**Free amino acids in skeletal muscle of mice lacking muscle insulin/IGF-1 receptors and/or FoxO1/3/4, and of streptozotocin-diabetic mice**

Free amino acids and related metabolites were measured in mouse skeletal muscle by targeted LC-MS/MS. Groups were controls, mice with muscle-specific deletion of the insulin and IGF-1 receptors (MIGIRKO), mice lacking FoxO1, FoxO3 and FoxO4 in muscle (FoxO TKO), mice lacking all five genes (QKO), and streptozotocin-treated mice of control or FoxO TKO background. Streptozotocin destroys pancreatic beta cells and so models insulin-deficient diabetes. MIGIRKO mice lose muscle mass, with increased protein breakdown and autophagy, and deleting the FoxOs as well tests how much of that depends on these transcription factors.

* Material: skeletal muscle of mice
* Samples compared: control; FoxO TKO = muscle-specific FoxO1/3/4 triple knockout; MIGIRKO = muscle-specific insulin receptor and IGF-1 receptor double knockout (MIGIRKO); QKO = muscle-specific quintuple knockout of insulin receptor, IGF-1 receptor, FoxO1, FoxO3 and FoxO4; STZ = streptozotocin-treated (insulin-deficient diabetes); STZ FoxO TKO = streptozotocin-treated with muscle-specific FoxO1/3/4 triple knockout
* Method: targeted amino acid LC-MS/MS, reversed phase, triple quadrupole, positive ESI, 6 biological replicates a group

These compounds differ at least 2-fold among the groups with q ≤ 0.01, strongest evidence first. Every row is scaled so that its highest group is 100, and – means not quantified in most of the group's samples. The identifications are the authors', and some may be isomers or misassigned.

* Histidine [control = 71, FoxO TKO = 60, MIGIRKO = 100, QKO = 51, STZ = 23, STZ FoxO TKO = 26]
* beta-Alanine [control = 17, FoxO TKO = 18, MIGIRKO = 12, QKO = 13, STZ = 54, STZ FoxO TKO = 100]
* Anserine [control = 91, FoxO TKO = 75, MIGIRKO = 20, QKO = 69, STZ = 100, STZ FoxO TKO = 84]
* Sarcosine [control = 19, FoxO TKO = 19, MIGIRKO = 13, QKO = 14, STZ = 62, STZ FoxO TKO = 100]
* Carnosine [control = 100, FoxO TKO = 30, MIGIRKO = 35, QKO = 40, STZ = 53, STZ FoxO TKO = 23]
* Glutamic acid [control = 19, FoxO TKO = 45, MIGIRKO = 100, QKO = 44, STZ = 47, STZ FoxO TKO = 55]
* Ornithine [control = 32, FoxO TKO = 26, MIGIRKO = 100, QKO = 34, STZ = 17, STZ FoxO TKO = 17]
* Isoleucine [control = 37, FoxO TKO = 52, MIGIRKO = 67, QKO = 44, STZ = 92, STZ FoxO TKO = 100]
* Valine [control = 39, FoxO TKO = 49, MIGIRKO = 57, QKO = 51, STZ = 100, STZ FoxO TKO = 100]
* Phosphoethanolamine [control = 29, FoxO TKO = 32, MIGIRKO = 100, QKO = 32, STZ = 30, STZ FoxO TKO = 33]
* Leucine [control = 36, FoxO TKO = 51, MIGIRKO = 64, QKO = 47, STZ = 78, STZ FoxO TKO = 100]
* 2-Aminoadipic acid [control = 25, FoxO TKO = 30, MIGIRKO = 100, QKO = 55, STZ = 56, STZ FoxO TKO = 46]
* 2-Aminobutyric acid [control = 22, FoxO TKO = 29, MIGIRKO = 39, QKO = 29, STZ = 88, STZ FoxO TKO = 100]
* Serine [control = 46, FoxO TKO = 43, MIGIRKO = 100, QKO = 63, STZ = 46, STZ FoxO TKO = 42]
* Lysine [control = 44, FoxO TKO = 41, MIGIRKO = 93, QKO = 100, STZ = 34, STZ FoxO TKO = 33]
* Hydroxyproline [control = 59, FoxO TKO = 81, MIGIRKO = 51, QKO = 79, STZ = 28, STZ FoxO TKO = 100]
* Threonine [control = 50, FoxO TKO = 55, MIGIRKO = 100, QKO = 62, STZ = 42, STZ FoxO TKO = 56]
* Arginine [control = 52, FoxO TKO = 73, MIGIRKO = 100, QKO = 91, STZ = 38, STZ FoxO TKO = 30]
* Glycine [control = 51, FoxO TKO = 47, MIGIRKO = 100, QKO = 66, STZ = 50, STZ FoxO TKO = 62]
* Asparagine [control = 42, FoxO TKO = 45, MIGIRKO = 100, QKO = 66, STZ = 57, STZ FoxO TKO = 52]

The branched-chain amino acids valine, leucine and isoleucine are highest in both streptozotocin-treated groups, as expected when insulin is lacking. MIGIRKO muscle has the highest levels of many free amino acids, including ornithine, glutamate, serine, glycine, histidine and phosphoethanolamine. This fits the increased protein breakdown described for that model, and the rise is much smaller in QKO muscle, where the FoxOs are also deleted. Anserine is lowest in MIGIRKO muscle, and carnosine is highest in control muscle.